Protein levels in acutely isolated mouse microglia from Cln3Δex7/8 and control mice at 3 and 12 months of age

Microglia were isolated from mouse brains with CD11b magnetic beads and compared between homozygous Cln3Δex7/8 mice and littermate controls (wild-type or heterozygous) at two ages. The Cln3Δex7/8 deletion reproduces the most common human CLN3 mutation, which causes juvenile Batten disease, a neuronal ceroid lipofuscinosis. CLN3 is a lysosomal membrane protein, and its loss leads to storage material building up in lysosomes.

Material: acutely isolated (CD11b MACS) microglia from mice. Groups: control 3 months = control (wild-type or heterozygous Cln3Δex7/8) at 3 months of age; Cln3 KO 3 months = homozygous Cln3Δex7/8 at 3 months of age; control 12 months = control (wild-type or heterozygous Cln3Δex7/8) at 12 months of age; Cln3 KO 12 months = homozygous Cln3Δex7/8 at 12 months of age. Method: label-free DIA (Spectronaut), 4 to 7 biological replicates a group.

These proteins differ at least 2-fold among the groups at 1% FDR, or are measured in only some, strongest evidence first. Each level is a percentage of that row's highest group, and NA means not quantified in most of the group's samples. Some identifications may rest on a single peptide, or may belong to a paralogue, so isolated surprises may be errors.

* Pttg1ip Pituitary tumor-transforming gene 1 protein-interacting protein  control 3 months = 4, Cln3 KO 3 months = 42, control 12 months = 7, Cln3 KO 12 months = 100
* Ttyh3 Protein tweety homolog 3  control 3 months = 3, Cln3 KO 3 months = 46, control 12 months = 4, Cln3 KO 12 months = 100
* Psap Prosaposin  control 3 months = 15, Cln3 KO 3 months = 40, control 12 months = 25, Cln3 KO 12 months = 100
* Slc36a1 Proton-coupled amino acid transporter 1  control 3 months = 16, Cln3 KO 3 months = 38, control 12 months = 38, Cln3 KO 12 months = 100
* Naaa N-acylethanolamine-hydrolyzing acid amidase  control 3 months = 62, Cln3 KO 3 months = 25, control 12 months = 100, Cln3 KO 12 months = 39
* H1-5 Histone H1.5  control 3 months = 97, Cln3 KO 3 months = 100, control 12 months = 25, Cln3 KO 12 months = 44
* Npc1 NPC intracellular cholesterol transporter 1  control 3 months = 26, Cln3 KO 3 months = 57, control 12 months = 45, Cln3 KO 12 months = 100
* Cd68 Macrosialin  control 3 months = 30, Cln3 KO 3 months = 43, control 12 months = 42, Cln3 KO 12 months = 100
* Lamp1 Lysosome-associated membrane glycoprotein 1  control 3 months = 28, Cln3 KO 3 months = 49, control 12 months = 46, Cln3 KO 12 months = 100
* Neu4 Sialidase-4  control 3 months = 100, Cln3 KO 3 months = 25, control 12 months = 67, Cln3 KO 12 months = 22
* P2rx4 P2X purinoceptor 4  control 3 months = 21, Cln3 KO 3 months = 42, control 12 months = 32, Cln3 KO 12 months = 100
* Lgals3 Galectin-3  control 3 months = 18, Cln3 KO 3 months = 24, control 12 months = 34, Cln3 KO 12 months = 100
* Mcm5 DNA replication licensing factor MCM5  control 3 months = 22, Cln3 KO 3 months = 27, control 12 months = 43, Cln3 KO 12 months = 100
* Ppt1 Palmitoyl-protein thioesterase 1  control 3 months = 66, Cln3 KO 3 months = 33, control 12 months = 100, Cln3 KO 12 months = 79
* Lamp2 Lysosome-associated membrane glycoprotein 2  control 3 months = 35, Cln3 KO 3 months = 55, control 12 months = 47, Cln3 KO 12 months = 100
* Apoe Apolipoprotein E  control 3 months = 30, Cln3 KO 3 months = 32, control 12 months = 37, Cln3 KO 12 months = 100
* Fabp5 Fatty acid-binding protein 5  control 3 months = 15, Cln3 KO 3 months = 16, control 12 months = 24, Cln3 KO 12 months = 100
* Slc15a4 Solute carrier family 15 member 4  control 3 months = 31, Cln3 KO 3 months = 66, control 12 months = 56, Cln3 KO 12 months = 100
* Tmem256 Transmembrane protein 256  control 3 months = 30, Cln3 KO 3 months = 100, control 12 months = 39, Cln3 KO 12 months = 96
* Pde2a cGMP-dependent 3',5'-cyclic phosphodiesterase  control 3 months = 38, Cln3 KO 3 months = 40, control 12 months = 100, Cln3 KO 12 months = 80
* Hexb Beta-hexosaminidase subunit beta  control 3 months = 41, Cln3 KO 3 months = 81, control 12 months = 50, Cln3 KO 12 months = 100
* Dram2 DNA damage-regulated autophagy modulator protein 2  control 3 months = 32, Cln3 KO 3 months = 67, control 12 months = 55, Cln3 KO 12 months = 100
* Rragc Ras-related GTP-binding protein C  control 3 months = 38, Cln3 KO 3 months = 68, control 12 months = 71, Cln3 KO 12 months = 100
* Glmp Glycosylated lysosomal membrane protein  control 3 months = 29, Cln3 KO 3 months = 55, control 12 months = 45, Cln3 KO 12 months = 100
* Ptgr3 Prostaglandin reductase-3  control 3 months = 73, Cln3 KO 3 months = 41, control 12 months = 100, Cln3 KO 12 months = 60
* Nfia Nuclear factor 1 A-type  control 3 months = 100, Cln3 KO 3 months = 77, control 12 months = 74, Cln3 KO 12 months = 37
* Lamtor3 Ragulator complex protein LAMTOR3  control 3 months = 45, Cln3 KO 3 months = 78, control 12 months = 80, Cln3 KO 12 months = 100
* Vim Vimentin  control 3 months = 26, Cln3 KO 3 months = 28, control 12 months = 29, Cln3 KO 12 months = 100
* Tmem104 Transmembrane protein 104  control 3 months = 41, Cln3 KO 3 months = 79, control 12 months = 60, Cln3 KO 12 months = 100
* Stk11ip Serine/threonine-protein kinase 11-interacting protein  control 3 months = 41, Cln3 KO 3 months = 100, control 12 months = 63, Cln3 KO 12 months = 95
* Atp6v0c V-type proton ATPase 16 kDa proteolipid subunit c  control 3 months = 18, Cln3 KO 3 months = 85, control 12 months = NA, Cln3 KO 12 months = 100
* Fth1 Ferritin heavy chain  control 3 months = 40, Cln3 KO 3 months = 29, control 12 months = 90, Cln3 KO 12 months = 100
* Clec7a C-type lectin domain family 7 member A  control 3 months = 25, Cln3 KO 3 months = 25, control 12 months = 44, Cln3 KO 12 months = 100
* Atp6v0d1 V-type proton ATPase subunit d 1  control 3 months = 43, Cln3 KO 3 months = 56, control 12 months = 59, Cln3 KO 12 months = 100
* Ctsz Cathepsin Z  control 3 months = 43, Cln3 KO 3 months = 65, control 12 months = 47, Cln3 KO 12 months = 100
* Lamtor2 Ragulator complex protein LAMTOR2  control 3 months = 36, Cln3 KO 3 months = 70, control 12 months = 88, Cln3 KO 12 months = 100
* Anxa5 Annexin A5  control 3 months = 49, Cln3 KO 3 months = 51, control 12 months = 68, Cln3 KO 12 months = 100
* Scarb2 Lysosome membrane protein 2  control 3 months = 44, Cln3 KO 3 months = 79, control 12 months = 71, Cln3 KO 12 months = 100
* Tlr2 Toll-like receptor 2  control 3 months = 44, Cln3 KO 3 months = 45, control 12 months = 66, Cln3 KO 12 months = 100
* Ass1 Argininosuccinate synthase  control 3 months = 35, Cln3 KO 3 months = 29, control 12 months = 30, Cln3 KO 12 months = 100
* Abcb6 ATP-binding cassette sub-family B member 6  control 3 months = 35, Cln3 KO 3 months = 63, control 12 months = 51, Cln3 KO 12 months = 100
* Clcn7 H(+)/Cl(-) exchange transporter 7  control 3 months = 45, Cln3 KO 3 months = 70, control 12 months = 70, Cln3 KO 12 months = 100
* Mcm3 DNA replication licensing factor MCM3  control 3 months = 31, Cln3 KO 3 months = 33, control 12 months = 48, Cln3 KO 12 months = 100
* Slc2a8 Solute carrier family 2, facilitated glucose transporter member 8  control 3 months = 33, Cln3 KO 3 months = 72, control 12 months = 52, Cln3 KO 12 months = 100
* Gm2a Ganglioside GM2 activator  control 3 months = 50, Cln3 KO 3 months = 73, control 12 months = 43, Cln3 KO 12 months = 100
* Haao 3-hydroxyanthranilate 3,4-dioxygenase  control 3 months = 37, Cln3 KO 3 months = 39, control 12 months = 70, Cln3 KO 12 months = 100
* Edil3 EGF-like repeat and discoidin I-like domain-containing protein 3  control 3 months = 32, Cln3 KO 3 months = 100, control 12 months = 44, Cln3 KO 12 months = 66
* Fli1 Friend leukemia integration 1 transcription factor  control 3 months = 100, Cln3 KO 3 months = 89, control 12 months = 94, Cln3 KO 12 months = 50
* Mvp Major vault protein  control 3 months = 48, Cln3 KO 3 months = 54, control 12 months = 67, Cln3 KO 12 months = 100
* Acp2 Lysosomal acid phosphatase  control 3 months = 43, Cln3 KO 3 months = 82, control 12 months = 51, Cln3 KO 12 months = 100
* Arl8a ADP-ribosylation factor-like protein 8A  control 3 months = 50, Cln3 KO 3 months = 75, control 12 months = 69, Cln3 KO 12 months = 100
* Akap13 A-kinase anchor protein 13  control 3 months = 78, Cln3 KO 3 months = 100, control 12 months = 40, Cln3 KO 12 months = 37
* Capg Macrophage-capping protein  control 3 months = 44, Cln3 KO 3 months = 41, control 12 months = 72, Cln3 KO 12 months = 100
* Tlr3 Toll-like receptor 3  control 3 months = 48, Cln3 KO 3 months = 79, control 12 months = 70, Cln3 KO 12 months = 100
* Spcs1 Signal peptidase complex subunit 1  control 3 months = 100, Cln3 KO 3 months = 73, control 12 months = 24, Cln3 KO 12 months = 34
* Nceh1 Neutral cholesterol ester hydrolase 1  control 3 months = 49, Cln3 KO 3 months = 47, control 12 months = 60, Cln3 KO 12 months = 100
* Oas1a 2'-5'-oligoadenylate synthase 1A  control 3 months = 34, Cln3 KO 3 months = 38, control 12 months = 53, Cln3 KO 12 months = 100
* Ap5b1 AP-5 complex subunit beta-1  control 3 months = 47, Cln3 KO 3 months = 98, control 12 months = 78, Cln3 KO 12 months = 100
* Ifit3 Interferon-induced protein with tetratricopeptide repeats 3  control 3 months = 42, Cln3 KO 3 months = 35, control 12 months = 59, Cln3 KO 12 months = 100
* Hexa Beta-hexosaminidase subunit alpha  control 3 months = 48, Cln3 KO 3 months = 73, control 12 months = 51, Cln3 KO 12 months = 100
* Rraga Ras-related GTP-binding protein A  control 3 months = 49, Cln3 KO 3 months = 90, control 12 months = 77, Cln3 KO 12 months = 100
* Rnf123 E3 ubiquitin-protein ligase RNF123  control 3 months = 100, Cln3 KO 3 months = 49, control 12 months = 36, Cln3 KO 12 months = 28
* Smpd1 Sphingomyelin phosphodiesterase  control 3 months = 88, Cln3 KO 3 months = 45, control 12 months = 100, Cln3 KO 12 months = 55
* Atp6ap1 V-type proton ATPase subunit S1  control 3 months = 42, Cln3 KO 3 months = 51, control 12 months = 63, Cln3 KO 12 months = 100
* Dcps m7GpppX diphosphatase  control 3 months = 100, Cln3 KO 3 months = 84, control 12 months = 79, Cln3 KO 12 months = 49
* Slc37a2 Glucose-6-phosphate exchanger SLC37A2  control 3 months = 50, Cln3 KO 3 months = 71, control 12 months = 53, Cln3 KO 12 months = 100
* Sdcbp Syntenin-1  control 3 months = 38, Cln3 KO 3 months = 47, control 12 months = 41, Cln3 KO 12 months = 100
* Arsb Arylsulfatase B  control 3 months = 80, Cln3 KO 3 months = 100, control 12 months = 48, Cln3 KO 12 months = 70
* Ifi204 Interferon-activable protein 204  control 3 months = 41, Cln3 KO 3 months = 46, control 12 months = 71, Cln3 KO 12 months = 100
* Ctsl Procathepsin L  control 3 months = 92, Cln3 KO 3 months = 100, control 12 months = 41, Cln3 KO 12 months = 41
* Mcm7 DNA replication licensing factor MCM7  control 3 months = 37, Cln3 KO 3 months = 37, control 12 months = 49, Cln3 KO 12 months = 100
* Ifit2 Interferon-induced protein with tetratricopeptide repeats 2  control 3 months = 37, Cln3 KO 3 months = 36, control 12 months = 56, Cln3 KO 12 months = 100
* Pi4k2a Phosphatidylinositol 4-kinase type 2-alpha  control 3 months = 49, Cln3 KO 3 months = 59, control 12 months = 69, Cln3 KO 12 months = 100
* Stmn1 Stathmin  control 3 months = 47, Cln3 KO 3 months = 39, control 12 months = 46, Cln3 KO 12 months = 100
* Mcm4 DNA replication licensing factor MCM4  control 3 months = 29, Cln3 KO 3 months = 55, control 12 months = 49, Cln3 KO 12 months = 100
* Mfge8 Lactadherin  control 3 months = 40, Cln3 KO 3 months = 100, control 12 months = 43, Cln3 KO 12 months = 53
* Rbm5 RNA-binding protein 5  control 3 months = 94, Cln3 KO 3 months = 100, control 12 months = 74, Cln3 KO 12 months = 48
* Trim36 E3 ubiquitin-protein ligase Trim36  control 3 months = 100, Cln3 KO 3 months = 95, control 12 months = 48, Cln3 KO 12 months = 33
* Tpp1 Tripeptidyl-peptidase 1  control 3 months = 47, Cln3 KO 3 months = 85, control 12 months = 57, Cln3 KO 12 months = 100
* Slc16a3 Monocarboxylate transporter 4  control 3 months = 38, Cln3 KO 3 months = 56, control 12 months = 57, Cln3 KO 12 months = 100
* Gpm6a Neuronal membrane glycoprotein M6-a  control 3 months = 56, Cln3 KO 3 months = 68, control 12 months = 31, Cln3 KO 12 months = 100
* Spock2 Testican-2  control 3 months = 51, Cln3 KO 3 months = 61, control 12 months = 47, Cln3 KO 12 months = 100
* Tpm4 Tropomyosin alpha-4 chain  control 3 months = 52, Cln3 KO 3 months = 46, control 12 months = 58, Cln3 KO 12 months = 100
* Sall1 Sal-like protein 1  control 3 months = 100, Cln3 KO 3 months = 94, control 12 months = 82, Cln3 KO 12 months = 49
* Mcm2 DNA replication licensing factor MCM2  control 3 months = 29, Cln3 KO 3 months = 46, control 12 months = 54, Cln3 KO 12 months = 100
* Lgals3bp Galectin-3-binding protein  control 3 months = 39, Cln3 KO 3 months = 50, control 12 months = 49, Cln3 KO 12 months = 100
* Vat1 Synaptic vesicle membrane protein VAT-1 homolog  control 3 months = 48, Cln3 KO 3 months = 42, control 12 months = 55, Cln3 KO 12 months = 100
* Tle5 TLE family member 5  control 3 months = 100, Cln3 KO 3 months = 79, control 12 months = 71, Cln3 KO 12 months = 49
* Snrnp27 U4/U6.U5 small nuclear ribonucleoprotein 27 kDa protein  control 3 months = 100, Cln3 KO 3 months = 95, control 12 months = 80, Cln3 KO 12 months = 50
* Jup Junction plakoglobin  control 3 months = 59, Cln3 KO 3 months = 30, control 12 months = 37, Cln3 KO 12 months = 100
* Cars2 Probable cysteine--tRNA ligase, mitochondrial  control 3 months = 83, Cln3 KO 3 months = 100, control 12 months = 43, Cln3 KO 12 months = 52
* Camkv CaM kinase-like vesicle-associated protein  control 3 months = 40, Cln3 KO 3 months = 28, control 12 months = 30, Cln3 KO 12 months = 100
* Iws1 Protein IWS1 homolog  control 3 months = 100, Cln3 KO 3 months = 92, control 12 months = 86, Cln3 KO 12 months = 49
* Gusb Beta-glucuronidase  control 3 months = 62, Cln3 KO 3 months = 97, control 12 months = 50, Cln3 KO 12 months = 100
* Top1 DNA topoisomerase 1  control 3 months = 100, Cln3 KO 3 months = 89, control 12 months = 62, Cln3 KO 12 months = 50
* Pign GPI ethanolamine phosphate transferase 1  control 3 months = 44, Cln3 KO 3 months = 66, control 12 months = 100, Cln3 KO 12 months = 97
* Smarcd1 SWI/SNF-related matrix-associated actin-dependent regulator of chromatin subfamily D member 1  control 3 months = 97, Cln3 KO 3 months = 100, control 12 months = 74, Cln3 KO 12 months = 49
* Serpini1 Neuroserpin  control 3 months = 40, Cln3 KO 3 months = 47, control 12 months = 68, Cln3 KO 12 months = 100
* Mcm6 DNA replication licensing factor MCM6  control 3 months = 34, Cln3 KO 3 months = 32, control 12 months = 39, Cln3 KO 12 months = 100
* Epx Eosinophil peroxidase  control 3 months = 48, Cln3 KO 3 months = 100, control 12 months = 35, Cln3 KO 12 months = 80
* Cd74 H-2 class II histocompatibility antigen gamma chain  control 3 months = 43, Cln3 KO 3 months = 41, control 12 months = 71, Cln3 KO 12 months = 100
* Fuca1 Tissue alpha-L-fucosidase  control 3 months = 78, Cln3 KO 3 months = 100, control 12 months = 45, Cln3 KO 12 months = 92
* Znf652 Zinc finger protein 652  control 3 months = 100, Cln3 KO 3 months = 92, control 12 months = 72, Cln3 KO 12 months = 41
* Lrmda Leucine-rich melanocyte differentiation-associated protein  control 3 months = 50, Cln3 KO 3 months = 59, control 12 months = 72, Cln3 KO 12 months = 100
* Gatad2a Transcriptional repressor p66 alpha  control 3 months = 92, Cln3 KO 3 months = 100, control 12 months = 71, Cln3 KO 12 months = 48
* Rab34 Ras-related protein Rab-34  control 3 months = 35, Cln3 KO 3 months = NA, control 12 months = NA, Cln3 KO 12 months = 100
* Hpgd 15-hydroxyprostaglandin dehydrogenase [NAD(+)]  control 3 months = 88, Cln3 KO 3 months = 100, control 12 months = 78, Cln3 KO 12 months = 43
* Isg15 Ubiquitin-like protein ISG15  control 3 months = 50, Cln3 KO 3 months = 47, control 12 months = 61, Cln3 KO 12 months = 100
* Ncoa5 Nuclear receptor coactivator 5  control 3 months = 85, Cln3 KO 3 months = 100, control 12 months = 65, Cln3 KO 12 months = 45
* Myo5a Unconventional myosin-Va  control 3 months = 71, Cln3 KO 3 months = 55, control 12 months = 38, Cln3 KO 12 months = 100
* Amph Amphiphysin  control 3 months = 45, Cln3 KO 3 months = 57, control 12 months = 98, Cln3 KO 12 months = 100
* Arsa Arylsulfatase A  control 3 months = 100, Cln3 KO 3 months = 75, control 12 months = 46, Cln3 KO 12 months = 48
* Sparcl1 SPARC-like protein 1  control 3 months = 45, Cln3 KO 3 months = 48, control 12 months = 43, Cln3 KO 12 months = 100
* Ifi211 Interferon-activable protein 211  control 3 months = 49, Cln3 KO 3 months = 52, control 12 months = 80, Cln3 KO 12 months = 100
* Sf3b5 Splicing factor 3B subunit 5  control 3 months = 100, Cln3 KO 3 months = 96, control 12 months = 70, Cln3 KO 12 months = 48
* Rtf2 Replication termination factor 2  control 3 months = 86, Cln3 KO 3 months = 100, control 12 months = 74, Cln3 KO 12 months = 45
* Nipsnap3b Protein NipSnap homolog 3B  control 3 months = 41, Cln3 KO 3 months = 33, control 12 months = 69, Cln3 KO 12 months = 100
* Rsrc2 Arginine/serine-rich coiled-coil protein 2  control 3 months = 100, Cln3 KO 3 months = 76, control 12 months = 69, Cln3 KO 12 months = 48
* C3ar1 C3a anaphylatoxin chemotactic receptor  control 3 months = 48, Cln3 KO 3 months = 56, control 12 months = 60, Cln3 KO 12 months = 100
* Engase Cytosolic endo-beta-N-acetylglucosaminidase  control 3 months = 93, Cln3 KO 3 months = 100, control 12 months = 68, Cln3 KO 12 months = 48
* Gpr37l1 G-protein coupled receptor 37-like 1  control 3 months = 43, Cln3 KO 3 months = 48, control 12 months = NA, Cln3 KO 12 months = 100
* Cstf2t Cleavage stimulation factor subunit 2 tau variant  control 3 months = 100, Cln3 KO 3 months = 87, control 12 months = 93, Cln3 KO 12 months = 50
* Cmpk2 UMP-CMP kinase 2, mitochondrial  control 3 months = 52, Cln3 KO 3 months = 50, control 12 months = 62, Cln3 KO 12 months = 100
* Rnps1 RNA-binding protein with serine-rich domain 1  control 3 months = 75, Cln3 KO 3 months = 100, control 12 months = 49, Cln3 KO 12 months = 52
* Calm1 Calmodulin  control 3 months = 45, Cln3 KO 3 months = 35, control 12 months = 100, Cln3 KO 12 months = 78
* Ddt D-dopachrome decarboxylase  control 3 months = 41, Cln3 KO 3 months = 44, control 12 months = 100, Cln3 KO 12 months = 62
* Cybb NADPH oxidase 2  control 3 months = 41, Cln3 KO 3 months = 56, control 12 months = 54, Cln3 KO 12 months = 100
* Znf691 Zinc finger protein 691  control 3 months = 100, Cln3 KO 3 months = 74, control 12 months = 88, Cln3 KO 12 months = 43
* Niban2 Protein Niban 2  control 3 months = 63, Cln3 KO 3 months = 48, control 12 months = 69, Cln3 KO 12 months = 100
* Aldh1b1 Aldehyde dehydrogenase X, mitochondrial  control 3 months = 62, Cln3 KO 3 months = 55, control 12 months = 48, Cln3 KO 12 months = 100
* Paf1 RNA polymerase II-associated factor 1 homolog  control 3 months = 100, Cln3 KO 3 months = 91, control 12 months = 77, Cln3 KO 12 months = 49
* Ankh Mineralization regulator ANKH  control 3 months = 48, Cln3 KO 3 months = 59, control 12 months = 57, Cln3 KO 12 months = 100
* Zfhx3 Zinc finger homeobox protein 3  control 3 months = 100, Cln3 KO 3 months = 89, control 12 months = 79, Cln3 KO 12 months = 48
* Eny2 Transcription and mRNA export factor ENY2  control 3 months = 83, Cln3 KO 3 months = 87, control 12 months = 100, Cln3 KO 12 months = 39
* Xdh Xanthine dehydrogenase/oxidase  control 3 months = 42, Cln3 KO 3 months = 41, control 12 months = 51, Cln3 KO 12 months = 100
* Plpp3 Phospholipid phosphatase 3  control 3 months = 58, Cln3 KO 3 months = 73, control 12 months = 41, Cln3 KO 12 months = 100
* Snrpc U1 small nuclear ribonucleoprotein C  control 3 months = 100, Cln3 KO 3 months = 72, control 12 months = 49, Cln3 KO 12 months = NA
* Clu Clusterin  control 3 months = 55, Cln3 KO 3 months = 53, control 12 months = 40, Cln3 KO 12 months = 100
* Fam114a1 Protein Noxp20  control 3 months = 46, Cln3 KO 3 months = 46, control 12 months = 88, Cln3 KO 12 months = 100
* H2-Ab1 H-2 class II histocompatibility antigen, A beta chain  control 3 months = 56, Cln3 KO 3 months = 48, control 12 months = 89, Cln3 KO 12 months = 100
* Nedd8 Ubiquitin-like protein NEDD8  control 3 months = 90, Cln3 KO 3 months = 100, control 12 months = 88, Cln3 KO 12 months = 48
* H2-K1 H-2 class I histocompatibility antigen, K-B alpha chain  control 3 months = 54, Cln3 KO 3 months = 48, control 12 months = 67, Cln3 KO 12 months = 100
* App Amyloid-beta precursor protein  control 3 months = 60, Cln3 KO 3 months = 61, control 12 months = 49, Cln3 KO 12 months = 100

Many lysosomal proteins, including Cd68, Lamp1, Lamp2, prosaposin, Npc1 and Glmp, peak in 12-month mutant microglia and are usually already higher at 3 months. Apoe, Lgals3, Fabp5 and vimentin show their sharpest rise in 12-month mutant microglia, in line with a disease-associated microglial state and disturbed lipid handling. CD11b bead isolation from brain can carry over traces of other brain cells and myelin, so low-level glial proteins should be read with caution.